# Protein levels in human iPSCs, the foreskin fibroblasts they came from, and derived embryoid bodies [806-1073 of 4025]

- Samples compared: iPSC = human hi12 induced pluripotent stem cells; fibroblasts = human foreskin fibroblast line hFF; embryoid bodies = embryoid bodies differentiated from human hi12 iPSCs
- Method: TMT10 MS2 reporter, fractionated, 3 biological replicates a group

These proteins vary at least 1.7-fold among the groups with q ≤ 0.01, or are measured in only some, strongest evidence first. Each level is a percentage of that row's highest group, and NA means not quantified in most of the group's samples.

| gene name | protein id | iPSC | fibroblasts | embryoid bodies |
| --- | --- | --- | --- | --- |
| ZHX3 | Q9H4I2 | 20 | 100 | 30 |
| CACNA2D1 | P54289 | 36 | 100 | 22 |
| P3H2 | Q8IVL5 | 24 | 59 | 100 |
| TMBIM1 | Q969X1 | 16 | 100 | 12 |
| TOM1L2 | Q6ZVM7 | 21 | 100 | 26 |
| PRKACA | P17612 | 22 | 100 | 36 |
| SMARCA4 | P51532 | 71 | 28 | 100 |
| HMOX1 | P09601 | 44 | 100 | 25 |
| SMPD1 | P17405 | 19 | 100 | 25 |
| RHOC | P08134 | 28 | 100 | 28 |
| ESPL1 | Q14674 | 100 | 20 | 73 |
| MTURN | Q8N3F0 | 15 | 100 | 27 |
| PLS1 | Q14651 | 100 | 24 | 47 |
| POT1 | Q9NUX5 | 19 | 100 | 22 |
| LRRFIP2 | Q9Y608 | 21 | 100 | 21 |
| CDCA7L | Q96GN5 | 100 | 21 | 40 |
| SALL1 | Q9NSC2 | 47 | 20 | 100 |
| SFRP2 | Q96HF1 | 100 | 17 | 79 |
| SASH1 | O94885 | 28 | 100 | 38 |
| ACTN4 | O43707 | 30 | 100 | 30 |
| TBL2 | Q9Y4P3 | 26 | 100 | 47 |
| P4HB | P07237 | 30 | 100 | 37 |
| LRRC4B | Q9NT99 | 23 | 11 | 100 |
| CLIP1 | P30622 | 28 | 100 | 41 |
| TPPP3 | Q9BW30 | 15 | 44 | 100 |
| EFNB1 | P98172 | 16 | 57 | 100 |
| CADPS | Q9ULU8 | 100 | 22 | 59 |
| IQGAP1 | P46940 | 34 | 100 | 23 |
| TAPBP | O15533 | 25 | 100 | 22 |
| SHANK2 | Q9UPX8 | 100 | 18 | 26 |
| TOLLIP | Q9H0E2 | 23 | 100 | 36 |
| PINX1 | Q96BK5 | 100 | 25 | 69 |
| PWWP2A | Q96N64 | 100 | 25 | 62 |
| PRSS12 | P56730 | 24 | 100 | 23 |
| MAP6 | Q96JE9 | 13 | 63 | 100 |
| BRD3 | Q15059 | 78 | 26 | 100 |
| PRKAA1 | Q13131 | 30 | 100 | 28 |
| MOCOS | Q96EN8 | 32 | 100 | 18 |
| SEC23A | Q15436 | 26 | 100 | 29 |
| EPHA7 | Q15375 | 33 | 22 | 100 |
| AURKB | Q96GD4 | 100 | 22 | 91 |
| PLEKHG4B | Q96PX9 | 100 | 21 | 81 |
| CHEK1 | O14757 | 100 | 21 | 73 |
| ZC3H8 | Q8N5P1 | 73 | 19 | 100 |
| P3H3 | Q8IVL6 | 28 | 100 | 34 |
| MXRA7 | P84157 | 10 | 100 | 15 |
| KIF22 | Q14807 | 93 | 25 | 100 |
| JPH1 | Q9HDC5 | 100 | 17 | 55 |
| DSEL | Q8IZU8 | 18 | 100 | 16 |
| LAMP1 | P11279 | 26 | 100 | 28 |
| HGFAC | Q04756 | 26 | 100 | 19 |
| IDH3G | P51553 | 27 | 100 | 18 |
| HDAC2 | Q92769 | 76 | 28 | 100 |
| TXNRD2 | Q9NNW7 | 29 | 100 | 27 |
| SYNM | O15061 | 16 | 100 | 29 |
| RPRD1A | Q96P16 | 84 | 28 | 100 |
| FHDC1 | Q9C0D6 | 100 | 20 | 36 |
| SORT1 | Q99523 | 100 | 25 | 65 |
| COMMD7 | Q86VX2 | 19 | 100 | 27 |
| PRIM1 | P49642 | 100 | 26 | 83 |
| ASF1B | Q9NVP2 | 20 | 100 | 20 |
| RALB | P11234 | 24 | 100 | 49 |
| ALCAM | Q13740 | 19 | 100 | 28 |
| LIMS1 | P48059 | 29 | 100 | 35 |
| ZNF217 | O75362 | 100 | 29 | 81 |
| IRAG1 | Q9Y6F6 | 16 | 100 | 6 |
| LIG1 | P18858 | 97 | 29 | 100 |
| CLMP | Q9H6B4 | 20 | 100 | 27 |
| PARP1 | P09874 | 100 | 30 | 100 |
| ARPC1B | O15143 | 24 | 100 | 27 |
| ZNFX1 | Q9P2E3 | 32 | 100 | 27 |
| ABCC1 | P33527 | 35 | 100 | 25 |
| AP1M2 | Q9Y6Q5 | 100 | 17 | 29 |
| HMMR | O75330 | 100 | 30 | 59 |
| CTIF | O43310 | 23 | 100 | 28 |
| SOX13 | Q9UN79 | 83 | 21 | 100 |
| NCALD | P61601 | 10 | 7 | 100 |
| SEMA4D | Q92854 | 100 | 17 | 38 |
| PTPN6 | P29350 | 100 | 23 | 41 |
| CROT | Q9UKG9 | 23 | 100 | 62 |
| RIPOR1 | Q6ZS17 | 22 | 100 | 33 |
| FAH | P16930 | 30 | 100 | 25 |
| FMN2 | Q9NZ56 | 11 | 100 | 16 |
| RNF2 | Q99496 | 56 | 23 | 100 |
| TTK | P33981 | 100 | 25 | 57 |
| NBR1 | Q14596 | 21 | 100 | 29 |
| VAMP5 | O95183 | 25 | 100 | 39 |
| IQGAP3 | Q86VI3 | 25 | 100 | 34 |
| CALCOCO2 | Q13137 | 23 | 100 | 25 |
| EPS8 | Q12929 | 19 | 100 | 27 |
| TRADD | Q15628 | 15 | 100 | 18 |
| IDUA | P35475 | 13 | 100 | 19 |
| SMTN | P53814 | 29 | 100 | 36 |
| SEC24D | O94855 | 36 | 100 | 30 |
| OSBPL3 | Q9H4L5 | 22 | 100 | 24 |
| TDRD7 | Q8NHU6 | 21 | 100 | 32 |
| PATZ1 | Q9HBE1 | 83 | 24 | 100 |
| ZIC5 | Q96T25 | 100 | 16 | 82 |
| FHIP2A | Q5W0V3 | 21 | 100 | 17 |
| JUNB | P17275 | 16 | 100 | 29 |
| PTX3 | P26022 | 25 | 100 | 23 |
| KIF11 | P52732 | 100 | 30 | 74 |
| ESYT2 | A0FGR8 | 25 | 100 | 35 |
| SCAMP4 | Q969E2 | 24 | 100 | 43 |
| LDHA | P00338 | 38 | 100 | 31 |
| ACTN1 | P12814 | 29 | 100 | 34 |
| POGLUT3 | Q7Z4H8 | 30 | 100 | 40 |
| CYB5R3 | P00387 | 18 | 100 | 20 |
| PIM2 | Q9P1W9 | 100 | 13 | 16 |
| TOM1 | O60784 | 22 | 100 | 29 |
| CYP27A1 | Q02318 | 19 | 100 | 24 |
| CDCA5 | Q96FF9 | 100 | 23 | 79 |
| AK1 | P00568 | 23 | 100 | 28 |
| STAT2 | P52630 | 19 | 100 | 20 |
| WDHD1 | O75717 | 86 | 29 | 100 |
| RELA | Q04206 | 24 | 100 | 29 |
| HSPB6 | O14558 | 21 | 100 | 19 |
| USP3 | Q9Y6I4 | 21 | 53 | 100 |
| STK25 | O00506 | 23 | 100 | 22 |
| MPRIP | Q6WCQ1 | 25 | 100 | 33 |
| TAOK3 | Q9H2K8 | 29 | 100 | 13 |
| PCDHGB4 | Q9UN71 | 21 | 100 | 21 |
| STK10 | O94804 | 31 | 100 | 26 |
| PAIP2 | Q9BPZ3 | 100 | 29 | 67 |
| SMURF2 | Q9HAU4 | 20 | 100 | 25 |
| IAH1 | Q2TAA2 | 25 | 100 | 34 |
| MSH6 | P52701 | 100 | 28 | 89 |
| CCNB2 | O95067 | 100 | 24 | 64 |
| MYO1E | Q12965 | 49 | 100 | 25 |
| INCENP | Q9NQS7 | 100 | 26 | 88 |
| CDC42EP2 | O14613 | 27 | 100 | 19 |
| WNK3 | Q9BYP7 | 94 | 15 | 100 |
| NDFIP1 | Q9BT67 | 17 | 100 | 19 |
| ENO3 | P13929 | 25 | 24 | 100 |
| HABP4 | Q5JVS0 | 23 | 100 | 60 |
| ICA1 | Q05084 | 100 | 20 | 26 |
| HOMER3 | Q9NSC5 | 28 | 100 | 55 |
| REXO2 | Q9Y3B8 | 50 | 100 | 27 |
| FKBP7 | Q9Y680 | 14 | 100 | 18 |
| PEA15 | Q15121 | 24 | 100 | 30 |
| DNM1 | A0A0D9SFE4 | 22 | 100 | 39 |
| EPG5 | Q9HCE0 | 20 | 100 | 23 |
| GINS3 | Q9BRX5 | 76 | 30 | 100 |
| TNFRSF19 | Q9NS68 | 19 | 100 | 92 |
| MRS2 | Q9HD23 | 100 | 19 | 42 |
| H1-1 | Q02539 | 44 | 17 | 100 |
| ZNF106 | Q9H2Y7 | 100 | 24 | 62 |
| THY1 | P04216 | 40 | 100 | 22 |
| HOXB7 | P09629 | 20 | 63 | 100 |
| H1-0 | P07305 | 18 | 71 | 100 |
| DYSF | O75923 | 100 | 19 | 39 |
| KCNMA1 | A0A1W2PQK5 | 18 | 100 | 31 |
| TRIM36 | Q9NQ86 | 74 | 19 | 100 |
| PSMC3IP | Q9P2W1 | 53 | 21 | 100 |
| OCLN | Q16625 | 100 | 15 | 41 |
| SLC7A8 | Q9UHI5 | 100 | 26 | 41 |
| KIF20B | Q96Q89 | 100 | 31 | 65 |
| EPB41L1 | Q9H4G0 | 27 | 100 | 87 |
| TRIOBP | Q9H2D6 | 29 | 100 | 40 |
| BRD7 | Q9NPI1 | 62 | 25 | 100 |
| FLII | Q13045 | 47 | 100 | 29 |
| SP4 | Q02446 | 86 | 16 | 100 |
| SYNJ2 | O15056 | 32 | 100 | 29 |
| PVR | P15151 | 28 | 100 | 37 |
| DHRS3 | O75911 | 36 | 100 | 16 |
| TXLNG | Q9NUQ3 | 100 | 28 | 50 |
| STAT6 | P42226 | 22 | 100 | 19 |
| LOXL1 | Q08397 | 12 | 100 | 13 |
| NAGK | Q9UJ70 | 30 | 100 | 30 |
| SNCG | O76070 | 100 | 22 | 47 |
| ERBIN | Q96RT1 | 21 | 100 | 29 |
| SUN2 | Q9UH99 | 26 | 100 | 40 |
| ME1 | P48163 | 38 | 100 | 27 |
| HSD17B7 | P56937 | 100 | 23 | 64 |
| CTSL | P07711 | 19 | 100 | 22 |
| OSBPL10 | Q9BXB5 | 100 | 24 | 43 |
| SEC31A | O94979 | 32 | 100 | 35 |
| MIS18A | Q9NYP9 | 100 | 18 | 74 |
| G6PD | P11413 | 31 | 100 | 36 |
| PLCD1 | P51178 | 24 | 100 | 47 |
| RBPMS2 | Q6ZRY4 | 100 | 22 | 54 |
| EGLN1 | Q9GZT9 | 24 | 100 | 76 |
| MSRA | Q9UJ68 | 28 | 100 | 28 |
| SOX5/SOX6 | P35711 | 26 | 17 | 100 |
| AK4 | P27144 | 100 | 24 | 33 |
| CTH | P32929 | 100 | 27 | 69 |
| NPTN | Q9Y639 | 28 | 100 | 29 |
| IGFBP2 | P18065 | 85 | 28 | 100 |
| SSBP3 | Q9BWW4 | 75 | 25 | 100 |
| TCF3 | P15923 | 76 | 27 | 100 |
| NEBL | O76041 | 21 | NA | 100 |
| ZNF521 | Q96K83 | 21 | 34 | 100 |
| RAB12 | Q6IQ22 | 42 | 100 | 23 |
| NUCB2 | P80303 | 26 | 100 | 40 |
| CADM4 | Q8NFZ8 | 100 | 19 | 86 |
| IFIT5 | Q13325 | 13 | 100 | 16 |
| TRIM16 | O95361 | 15 | 100 | 22 |
| PYGM | P11217 | 100 | 21 | 73 |
| SSH1 | Q8WYL5 | 20 | 100 | 32 |
| RNASEL | Q05823 | 14 | 100 | 7 |
| BNIP3L | O60238 | 16 | 100 | 22 |
| MIS18BP1 | Q6P0N0 | 100 | 24 | 68 |
| SUCLG2 | Q96I99 | 27 | 100 | 33 |
| PLK1 | P53350 | 100 | 29 | 51 |
| SEPTIN3 | Q9UH03 | 74 | 20 | 100 |
| TUBB4A | P04350 | 24 | 100 | 27 |
| ZNF532 | Q9HCE3 | 100 | 30 | 92 |
| NOS1AP | O75052 | 98 | 30 | 100 |
| RPS6KA4 | O75676 | 27 | 100 | 31 |
| GSTM4 | Q03013 | 23 | 100 | 14 |
| DOCK11 | Q5JSL3 | 27 | 100 | 55 |
| PLOD1 | Q02809 | 20 | 100 | 27 |
| PPP1R12B | O60237 | 25 | 100 | 24 |
| TMEM43 | Q9BTV4 | 25 | 100 | 24 |
| LAMB2 | P55268 | 100 | 68 | 27 |
| ME3 | Q16798 | 17 | 100 | 29 |
| NARF | Q9UHQ1 | 73 | 19 | 100 |
| DBNL | Q9UJU6 | 31 | 100 | 46 |
| PODXL | O00592 | 100 | 18 | 54 |
| RAD54B | Q9Y620 | 100 | 21 | 83 |
| GULP1 | Q9UBP9 | 100 | 26 | 59 |
| DNAJA4 | Q8WW22 | 100 | 33 | 23 |
| CHMP3 | Q9Y3E7 | 24 | 100 | 30 |
| SNX17 | Q15036 | 30 | 100 | 31 |
| ECE1 | P42892 | 33 | 100 | 46 |
| PLXND1 | Q9Y4D7 | 19 | 100 | 36 |
| CBX5 | P45973 | 48 | 29 | 100 |
| PHYHIPL/PHYHIP | Q96FC7 | 100 | 25 | 75 |
| ZCCHC3 | Q9NUD5 | 100 | 31 | 93 |
| PUS7 | Q96PZ0 | 100 | 30 | 70 |
| PSME1 | Q06323 | 33 | 100 | 27 |
| VGLL4 | Q14135 | 60 | 22 | 100 |
| ACAP1 | Q15027 | 100 | 19 | 20 |
| GNAO1 | P09471 | 100 | 22 | 64 |
| QPRT | Q15274 | 58 | 22 | 100 |
| TNFRSF8 | P28908 | 100 | 10 | 13 |
| EHD1 | Q9H4M9 | 30 | 100 | 33 |
| PTK7 | Q13308 | 31 | 100 | 44 |
| CTSV | O60911 | 80 | 22 | 100 |
| NTHL1 | P78549 | 100 | 26 | 81 |
| NEDD4 | P46934 | 23 | 100 | 18 |
| GINS1 | Q14691 | 93 | 30 | 100 |
| DNAJB2 | P25686 | 26 | 100 | 30 |
| CRISPLD1 | Q9H336 | 70 | 16 | 100 |
| CYP1B1 | Q16678 | 16 | 100 | 18 |
| CALB1 | P05937 | 100 | 11 | 31 |
| MYL6 | P60660 | 32 | 100 | 36 |
| CDCA2 | Q69YH5 | 100 | 23 | 70 |
| H1-10 | Q92522 | 26 | 38 | 100 |
| NUFIP1 | Q9UHK0 | 100 | 24 | 71 |
| EML3 | Q32P44 | 30 | 100 | 43 |
| LHPP | Q9H008 | 25 | 100 | 53 |
| ADNP2 | Q6IQ32 | 100 | 21 | 95 |
| SMAD3 | P84022 | 31 | 100 | 59 |
| CD55 | P08174 | 42 | 100 | 31 |
| LPL | P06858 | 100 | 25 | 44 |
| KDM3A | Q9Y4C1 | 65 | 27 | 100 |
| LAMB1 | P07942 | 29 | 100 | 87 |
| RUNX1T1/CBFA2T3 | Q06455 | 100 | 36 | 21 |
| TVP23B/TVP23C | Q9NYZ1 | 36 | 100 | 26 |
| SEMA6A | Q9H2E6 | 100 | 20 | 59 |
| GRPEL2 | Q8TAA5 | 100 | 27 | 67 |
| CADM1 | Q9BY67 | 35 | 25 | 100 |
| TRIO | O75962 | 24 | 100 | 25 |
| BIRC5 | O15392 | 100 | 28 | 86 |
| SGPP1 | Q9BX95 | 29 | 100 | 27 |
| MYEF2 | Q9P2K5 | 78 | 30 | 100 |
| VPS13C | Q709C8 | 29 | 100 | 41 |